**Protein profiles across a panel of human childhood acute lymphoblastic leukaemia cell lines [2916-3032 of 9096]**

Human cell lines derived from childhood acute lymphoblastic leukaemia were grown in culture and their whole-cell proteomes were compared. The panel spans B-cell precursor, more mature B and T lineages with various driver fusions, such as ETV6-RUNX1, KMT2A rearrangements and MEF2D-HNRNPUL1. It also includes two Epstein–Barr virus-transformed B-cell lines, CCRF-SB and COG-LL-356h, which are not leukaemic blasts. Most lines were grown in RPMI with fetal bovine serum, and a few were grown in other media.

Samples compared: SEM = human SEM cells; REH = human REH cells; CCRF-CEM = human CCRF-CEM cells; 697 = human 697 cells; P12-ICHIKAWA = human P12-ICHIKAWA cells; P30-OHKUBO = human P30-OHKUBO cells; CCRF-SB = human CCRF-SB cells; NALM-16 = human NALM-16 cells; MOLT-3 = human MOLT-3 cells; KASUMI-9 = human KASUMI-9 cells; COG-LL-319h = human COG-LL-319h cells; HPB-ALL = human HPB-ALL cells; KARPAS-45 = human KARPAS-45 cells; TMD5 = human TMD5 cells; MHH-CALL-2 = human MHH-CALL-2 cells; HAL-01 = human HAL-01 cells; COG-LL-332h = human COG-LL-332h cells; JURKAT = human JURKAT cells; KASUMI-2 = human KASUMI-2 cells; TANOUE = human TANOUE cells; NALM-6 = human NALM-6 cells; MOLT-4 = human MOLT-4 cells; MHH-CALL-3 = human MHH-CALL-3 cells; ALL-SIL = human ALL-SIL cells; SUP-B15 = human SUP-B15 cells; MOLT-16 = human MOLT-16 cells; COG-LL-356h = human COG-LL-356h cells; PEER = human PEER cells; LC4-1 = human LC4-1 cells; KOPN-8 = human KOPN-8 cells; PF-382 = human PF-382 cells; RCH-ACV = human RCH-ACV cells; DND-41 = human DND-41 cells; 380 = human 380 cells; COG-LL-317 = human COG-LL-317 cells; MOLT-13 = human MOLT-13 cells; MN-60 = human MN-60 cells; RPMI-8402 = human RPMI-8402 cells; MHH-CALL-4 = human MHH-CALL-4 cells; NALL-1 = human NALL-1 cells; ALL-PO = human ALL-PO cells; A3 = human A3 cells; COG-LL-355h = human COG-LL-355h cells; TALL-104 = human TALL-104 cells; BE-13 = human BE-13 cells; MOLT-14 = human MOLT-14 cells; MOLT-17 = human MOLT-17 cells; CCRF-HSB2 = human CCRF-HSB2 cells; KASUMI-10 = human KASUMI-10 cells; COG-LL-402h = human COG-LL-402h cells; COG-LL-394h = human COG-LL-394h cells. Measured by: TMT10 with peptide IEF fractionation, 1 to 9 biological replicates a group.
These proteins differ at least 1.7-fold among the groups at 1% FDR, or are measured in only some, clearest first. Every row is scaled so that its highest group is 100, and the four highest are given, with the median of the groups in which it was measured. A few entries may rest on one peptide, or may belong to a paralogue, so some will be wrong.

EIF4EBP3 (Eukaryotic translation initiation factor 4E-binding protein 3): COG-LL-394h (100), NALL-1 (99), MOLT-14 (90), TMD5 (67), median of 51 (24); TRMT10C (tRNA methyltransferase 10 homolog C): MN-60 (100), 697 (78), RPMI-8402 (71), NALM-6 (71), median of 51 (58); DCTD (Deoxycytidylate deaminase): ALL-PO (100), LC4-1 (93), COG-LL-356h (90), CCRF-SB (85), median of 51 (64); RABEP2 (Rab GTPase-binding effector protein 2): KASUMI-10 (100), KOPN-8 (96), 380 (83), COG-LL-355h (82), median of 51 (58); MLLT11 (Protein AF1q): PF-382 (100), JURKAT (94), MOLT-14 (92), MOLT-4 (85), median of 51 (47); CLEC9A (C-type lectin domain family 9 member A): SEM (100), MOLT-16 (19), KOPN-8 (11), CCRF-CEM (10), median of 42 (6); AEBP1 (Adipocyte enhancer-binding protein 1): NALM-6 (100), COG-LL-317 (74), KASUMI-10 (71), SUP-B15 (65), median of 51 (42); KIAA0513 (Uncharacterized protein KIAA0513): TALL-104 (100), COG-LL-356h (87), KASUMI-10 (85), JURKAT (83), median of 50 (26); SNX5 (Sorting nexin-5): KOPN-8 (100), TMD5 (99), SUP-B15 (96), NALL-1 (91), median of 51 (63); CYB5A (Cytochrome b5): HPB-ALL (100), COG-LL-356h (87), COG-LL-394h (83), NALM-16 (77), median of 51 (48); PDE7A (High affinity 3',5'-cyclic-AMP phosphodiesterase 7A): P12-ICHIKAWA (100), COG-LL-332h (96), MOLT-13 (87), MOLT-4 (86), median of 51 (47); PEX10 (Peroxisome biogenesis factor 10): DND-41 (100), BE-13 (91), MOLT-4 (90), HPB-ALL (89), median of 51 (64); WRNIP1 (ATPase WRNIP1): RPMI-8402 (100), ALL-PO (77), 697 (66), TMD5 (66), median of 51 (52); NDUFAF7 (Protein arginine methyltransferase NDUFAF7, mitochondrial): MN-60 (100), BE-13 (70), PEER (63), LC4-1 (60), median of 51 (42); MBD2 (Methyl-CpG-binding domain protein 2): MHH-CALL-2 (100), COG-LL-356h (95), MN-60 (90), NALM-16 (84), median of 51 (63); MCUB (Calcium uniporter regulatory subunit MCUb, mitochondrial): TMD5 (100), NALM-6 (92), HAL-01 (74), SEM (69), median of 51 (50); MTMR1 (Phosphatidylinositol-3-phosphate phosphatase MTMR1): TALL-104 (100), 380 (83), COG-LL-317 (80), MN-60 (79), median of 51 (47); TPP1 (tripeptidyl peptidase 1): COG-LL-355h (100), COG-LL-317 (71), KASUMI-10 (55), TMD5 (52), median of 51 (24); FRRS1 (Ferric-chelate reductase 1): CCRF-SB (100), DND-41 (90), PEER (80), COG-LL-356h (79), median of 51 (38); UTRN (Utrophin): TALL-104 (100), MHH-CALL-2 (84), HAL-01 (76), NALM-6 (71), median of 51 (52); PROCR (protein C receptor): NALL-1 (100), HAL-01 (85), KASUMI-2 (66), SEM (64), median of 45 (18); WSB1 (WD repeat and SOCS box-containing protein 1): HPB-ALL (100), NALL-1 (43), REH (41), TANOUE (40), median of 51 (22); GSS (Glutathione synthetase): COG-LL-394h (100), RPMI-8402 (83), DND-41 (82), TALL-104 (77), median of 51 (58); MTERF4 (Transcription termination factor 4, mitochondrial): MN-60 (100), COG-LL-356h (84), NALM-16 (75), CCRF-SB (74), median of 51 (52); COMMD5 (COMM domain-containing protein 5): TALL-104 (100), COG-LL-355h (71), ALL-SIL (70), DND-41 (70), median of 51 (55); DNAJC9 (DnaJ homolog subfamily C member 9): PEER (100), CCRF-HSB2 (73), COG-LL-332h (71), MOLT-14 (70), median of 51 (56).
ST8SIA4 (CMP-N-acetylneuraminate-poly-alpha-2,8-sialyltransferase): COG-LL-317 (100), CCRF-CEM (56), TALL-104 (50), DND-41 (49), median of 51 (36); SAAL1 (serum amyloid A like 1): A3 (100), REH (71), PEER (70), JURKAT (67), median of 51 (43); MRI1 (Methylthioribose-1-phosphate isomerase): CCRF-HSB2 (100), BE-13 (92), MOLT-3 (91), DND-41 (88), median of 51 (73); KIF1B (Kinesin-like protein KIF1B): MHH-CALL-2 (100), HAL-01 (88), KOPN-8 (85), CCRF-HSB2 (62), median of 51 (36); PACS2 (Phosphofurin acidic cluster sorting protein 2): COG-LL-394h (100), COG-LL-355h (92), MOLT-13 (78), COG-LL-402h (74), median of 51 (49); SHPK (Sedoheptulokinase): COG-LL-355h (100), MHH-CALL-4 (84), COG-LL-402h (77), REH (77), median of 51 (54); DCTPP1 (dCTP pyrophosphatase 1): HPB-ALL (100), TANOUE (59), MOLT-4 (58), MOLT-3 (53), median of 51 (42); PPP3CC (Serine/threonine-protein phosphatase 2B catalytic subunit gamma isoform): RCH-ACV (100), KASUMI-9 (88), KOPN-8 (86), SUP-B15 (69), median of 51 (41); CYB5R1 (NADH-cytochrome b5 reductase 1): COG-LL-394h (100), COG-LL-355h (94), KASUMI-10 (81), COG-LL-402h (70), median of 51 (40); TRBV18 (T cell receptor beta variable 18): MOLT-16 (100), MOLT-17 (79), DND-41 (66), CCRF-HSB2 (15), median of 47 (3); SFR1 (Swi5-dependent recombination DNA repair protein 1 homolog): JURKAT (100), HPB-ALL (100), MOLT-3 (91), A3 (90), median of 51 (58); MBOAT1 (Membrane-bound glycerophospholipid O-acyltransferase 1): LC4-1 (100), MOLT-13 (58), CCRF-SB (50), ALL-SIL (48), median of 50 (33); PRKAR1B (cAMP-dependent protein kinase type I-beta regulatory subunit): KARPAS-45 (100), DND-41 (96), TANOUE (87), PEER (83), median of 51 (43); SURF4 (Surfeit locus protein 4): TALL-104 (100), CCRF-HSB2 (81), CCRF-CEM (70), MOLT-16 (62), median of 51 (41); HACL1 (2-hydroxyacyl-CoA lyase 1): MN-60 (100), LC4-1 (85), P30-OHKUBO (82), MOLT-4 (79), median of 51 (54); WDFY2 (WD repeat and FYVE domain-containing protein 2): COG-LL-355h (100), TALL-104 (90), KASUMI-10 (90), MHH-CALL-3 (86), median of 51 (46); GGT5 (Glutathione hydrolase 5 proenzyme): COG-LL-394h (100), NALL-1 (74), MHH-CALL-4 (35), SUP-B15 (17), median of 23 (6); GPALPP1 (GPALPP motifs-containing protein 1): TANOUE (100), ALL-PO (90), TMD5 (76), ALL-SIL (76), median of 51 (62); REL (Proto-oncogene c-Rel): MN-60 (100), TALL-104 (87), MOLT-16 (84), COG-LL-317 (83), median of 51 (59); HMGA1 (High mobility group protein HMG-I/HMG-Y): MN-60 (100), HPB-ALL (85), TANOUE (82), KARPAS-45 (72), median of 51 (46); HOXA9 (Homeobox protein Hox-A9): SEM (100), KOPN-8 (91), MOLT-16 (24), 380 (18), median of 49 (13); PARVB (Beta-parvin): COG-LL-356h (100), CCRF-SB (74), HAL-01 (41), 697 (37), median of 33 (8); COBLL1 (Cordon-bleu protein-like 1): ALL-PO (100), CCRF-CEM (38), BE-13 (30), PEER (29), median of 42 (8); RFK (Riboflavin kinase): NALM-6 (100), HPB-ALL (87), JURKAT (76), KARPAS-45 (72), median of 51 (46); TMC6 (Transmembrane channel-like protein 6): TALL-104 (100), COG-LL-355h (91), P12-ICHIKAWA (79), ALL-SIL (75), median of 51 (42); TKFC (Triokinase/FMN cyclase): KARPAS-45 (100), COG-LL-394h (93), MHH-CALL-2 (92), COG-LL-356h (91), median of 51 (58).
TBRG4 (FAST kinase domain-containing protein 4): TANOUE (100), ALL-PO (81), 697 (75), PEER (71), median of 51 (50); PPP2R5A (Serine/threonine-protein phosphatase 2A 56 kDa regulatory subunit alpha isoform): KOPN-8 (100), SUP-B15 (92), TALL-104 (81), DND-41 (77), median of 51 (55); SGPL1 (Sphingosine-1-phosphate lyase 1): TALL-104 (100), CCRF-HSB2 (83), SUP-B15 (67), KASUMI-10 (61), median of 51 (45); NUCB2 (Nucleobindin-2): COG-LL-317 (100), KASUMI-10 (97), KASUMI-9 (96), DND-41 (94), median of 51 (64); G6PD (Glucose-6-phosphate 1-dehydrogenase): TALL-104 (100), KASUMI-10 (72), NALL-1 (64), CCRF-HSB2 (57), median of 51 (44); SNX29 (Sorting nexin-29): COG-LL-356h (100), COG-LL-394h (98), COG-LL-355h (92), 380 (88), median of 51 (49); NUDT8 (Mitochondrial coenzyme A diphosphatase NUDT8): RPMI-8402 (100), ALL-SIL (93), DND-41 (83), A3 (73), median of 51 (36); RUBCN (Run domain Beclin-1-interacting and cysteine-rich domain-containing protein): COG-LL-394h (100), 380 (82), JURKAT (70), KASUMI-10 (69), median of 51 (38); MTRF1 (Peptide chain release factor 1, mitochondrial): TANOUE (100), MN-60 (69), A3 (49), ALL-PO (47), median of 51 (37); SRCAP (Helicase SRCAP): HPB-ALL (100), P12-ICHIKAWA (62), NALL-1 (60), COG-LL-402h (59), median of 51 (52); MPP2 (membrane palmitoylated protein 2): A3 (100), JURKAT (96), CCRF-HSB2 (60), MOLT-3 (53), median of 48 (27); NAV2 (Neuron navigator 2): SUP-B15 (100), KASUMI-9 (88), MHH-CALL-3 (84), NALL-1 (80), median of 51 (14); HMGB1 (High mobility group protein B1): COG-LL-319h (100), COG-LL-402h (92), 380 (82), TMD5 (80), median of 51 (60); SIPA1L3 (Signal-induced proliferation-associated 1-like protein 3): COG-LL-356h (100), CCRF-SB (84), TMD5 (68), SUP-B15 (57), median of 51 (45); IMPACT (Protein IMPACT): P30-OHKUBO (100), NALM-16 (94), KASUMI-2 (82), LC4-1 (76), median of 51 (15); KBTBD8 (Kelch repeat and BTB domain-containing protein 8): MN-60 (100), A3 (84), COG-LL-356h (78), JURKAT (73), median of 51 (36); PNPLA6 (patatin like phospholipase domain containing 6): TALL-104 (100), CCRF-SB (62), COG-LL-356h (61), KASUMI-10 (59), median of 51 (38); KLHL9 (Kelch-like protein 9): PEER (100), BE-13 (99), COG-LL-317 (93), RPMI-8402 (92), median of 51 (70); TYK2 (tyrosine kinase 2): CCRF-SB (100), COG-LL-356h (99), TALL-104 (80), COG-LL-394h (77), median of 51 (51); COA7 (Cytochrome c oxidase assembly factor 7): KASUMI-2 (100), SEM (93), MHH-CALL-4 (93), NALM-6 (90), median of 51 (67); RBM38 (RNA-binding protein 38): MN-60 (100), HPB-ALL (98), 380 (86), COG-LL-317 (85), median of 51 (49); IFT52 (Intraflagellar transport protein 52 homolog): MOLT-14 (100), MOLT-3 (85), P12-ICHIKAWA (75), PF-382 (68), median of 51 (46); RTKN (Rhotekin): COG-LL-355h (100), MOLT-14 (84), REH (84), COG-LL-402h (84), median of 51 (57); RCOR1 (REST corepressor 1): KASUMI-9 (100), REH (99), CCRF-CEM (98), LC4-1 (97), median of 51 (76); EIF2AK3 (Eukaryotic translation initiation factor 2-alpha kinase 3): KASUMI-9 (100), REH (98), MHH-CALL-4 (89), P30-OHKUBO (80), median of 51 (49); AKAP17A (A-kinase anchor protein 17A): MHH-CALL-2 (100), MOLT-13 (87), HPB-ALL (85), MN-60 (80), median of 51 (69).
PI16 (Peptidase inhibitor 16): COG-LL-332h (100), JURKAT (69), CCRF-CEM (52), A3 (37), median of 46 (6); RNF146 (ring finger protein 146): ALL-PO (100), COG-LL-355h (53), HPB-ALL (49), KASUMI-9 (43), median of 51 (36); PYCR2 (Pyrroline-5-carboxylate reductase 2): KARPAS-45 (100), COG-LL-356h (94), P12-ICHIKAWA (93), ALL-PO (92), median of 51 (66); DENND11 (DENN domain-containing protein 11): TALL-104 (100), COG-LL-356h (94), CCRF-SB (89), 380 (87), median of 51 (60); MEST (mesoderm specific transcript): KARPAS-45 (100), PEER (51), COG-LL-355h (45), NALL-1 (37), median of 51 (16); MPST (3-mercaptopyruvate sulfurtransferase): PEER (100), TALL-104 (98), COG-LL-394h (98), LC4-1 (94), median of 51 (75); MPRIP (myosin phosphatase Rho interacting protein): COG-LL-319h (100), COG-LL-402h (92), KASUMI-9 (86), HAL-01 (81), median of 51 (54); CTHRC1 (Collagen triple helix repeat-containing protein 1): NALM-16 (100), RPMI-8402 (92), SUP-B15 (62), TMD5 (45), median of 40 (8); SPRYD4 (SPRY domain-containing protein 4): KASUMI-10 (100), COG-LL-394h (92), COG-LL-355h (85), MHH-CALL-2 (82), median of 51 (47); PLOD1 (Procollagen-lysine,2-oxoglutarate 5-dioxygenase 1): ALL-PO (100), 697 (98), KASUMI-10 (83), SEM (77), median of 51 (40); GARS1 (Glycine--tRNA ligase): PEER (100), A3 (89), TANOUE (86), MN-60 (82), median of 51 (55); SYNJ2BP-COX16 (SYNJ2BP-COX16 readthrough): NALM-16 (100), DND-41 (83), MOLT-14 (83), MOLT-13 (80), median of 51 (65); IFT140 (Intraflagellar transport protein 140 homolog): MOLT-14 (100), LC4-1 (81), MOLT-3 (73), MOLT-4 (72), median of 51 (54); SH3BP5L (SH3 domain-binding protein 5-like): MHH-CALL-3 (100), COG-LL-402h (93), KASUMI-2 (90), COG-LL-319h (80), median of 51 (49); TBC1D9 (TBC1 domain family member 9): COG-LL-355h (100), NALM-16 (31), SUP-B15 (30), MHH-CALL-4 (27), median of 51 (11); CCDC71L (Coiled-coil domain-containing protein 71L): KASUMI-2 (100), MHH-CALL-2 (95), MHH-CALL-3 (90), 380 (89), median of 51 (64); PPIF (Peptidyl-prolyl cis-trans isomerase F, mitochondrial): KASUMI-10 (100), TANOUE (88), MN-60 (87), SEM (76), median of 51 (46); EPN2 (Epsin-2): COG-LL-355h (100), TANOUE (90), 380 (88), REH (74), median of 46 (16); BCL3 (BCL3 transcription coactivator): TALL-104 (100), HPB-ALL (96), CCRF-SB (86), COG-LL-356h (83), median of 47 (33); KLHL18 (Kelch-like protein 18): COG-LL-356h (100), CCRF-SB (90), JURKAT (83), NALM-6 (68), median of 48 (43); HTT (Huntingtin): COG-LL-356h (100), CCRF-SB (95), KASUMI-10 (66), TALL-104 (60), median of 51 (46); RTN3 (Reticulon-3): RPMI-8402 (100), NALM-6 (73), COG-LL-332h (67), COG-LL-319h (67), median of 51 (47); MCM9 (DNA helicase MCM9): SEM (100), RPMI-8402 (97), CCRF-CEM (94), TANOUE (92), median of 51 (75); LYAR (Cell growth-regulating nucleolar protein): NALL-1 (100), TANOUE (91), JURKAT (90), A3 (88), median of 51 (63); TFDP2 (Transcription factor Dp-2): KARPAS-45 (100), JURKAT (71), COG-LL-317 (65), HPB-ALL (58), median of 51 (35); ACACA (Acetyl-CoA carboxylase 1): MOLT-4 (100), ALL-PO (85), 697 (80), SEM (77), median of 51 (52).
PREPL (Prolyl endopeptidase-like): MN-60 (100), JURKAT (93), P12-ICHIKAWA (91), 697 (83), median of 51 (60); CDYL (Chromodomain Y-like protein): MHH-CALL-3 (100), NALL-1 (98), COG-LL-402h (97), COG-LL-319h (91), median of 51 (67); PSEN2 (Presenilin-2): CCRF-SB (100), COG-LL-402h (81), MN-60 (63), KASUMI-9 (56), median of 39 (17); NSUN6 (tRNA (cytosine(72)-C(5))-methyltransferase NSUN6): MN-60 (100), BE-13 (87), ALL-SIL (84), 697 (83), median of 51 (64); DAPK1 (Death-associated protein kinase 1): COG-LL-356h (100), HPB-ALL (85), CCRF-HSB2 (70), CCRF-SB (55), median of 51 (19); LPGAT1 (Acyl-CoA:lysophosphatidylglycerol acyltransferase 1): COG-LL-356h (100), MHH-CALL-3 (80), TALL-104 (79), CCRF-SB (78), median of 51 (46); PGPEP1 (Pyroglutamyl-peptidase 1): TALL-104 (100), CCRF-HSB2 (60), MOLT-13 (57), BE-13 (46), median of 51 (27); SHOC2 (Leucine-rich repeat protein SHOC-2): MN-60 (100), COG-LL-394h (86), 380 (81), COG-LL-319h (79), median of 51 (57); PCGF3 (Polycomb group RING finger protein 3): ALL-PO (100), KARPAS-45 (79), COG-LL-332h (73), KASUMI-10 (73), median of 51 (44); ABCD1 (ATP-binding cassette sub-family D member 1): RCH-ACV (100), ALL-PO (92), COG-LL-355h (77), MHH-CALL-4 (76), median of 51 (41); GMIP (GEM interacting protein): TALL-104 (100), CCRF-SB (91), COG-LL-356h (81), COG-LL-402h (58), median of 51 (30); DCLRE1C (Protein artemis): KASUMI-9 (100), COG-LL-319h (96), COG-LL-402h (95), 380 (90), median of 51 (64); DUSP23 (Dual specificity protein phosphatase 23): COG-LL-402h (100), NALM-16 (93), SEM (90), TALL-104 (89), median of 51 (32).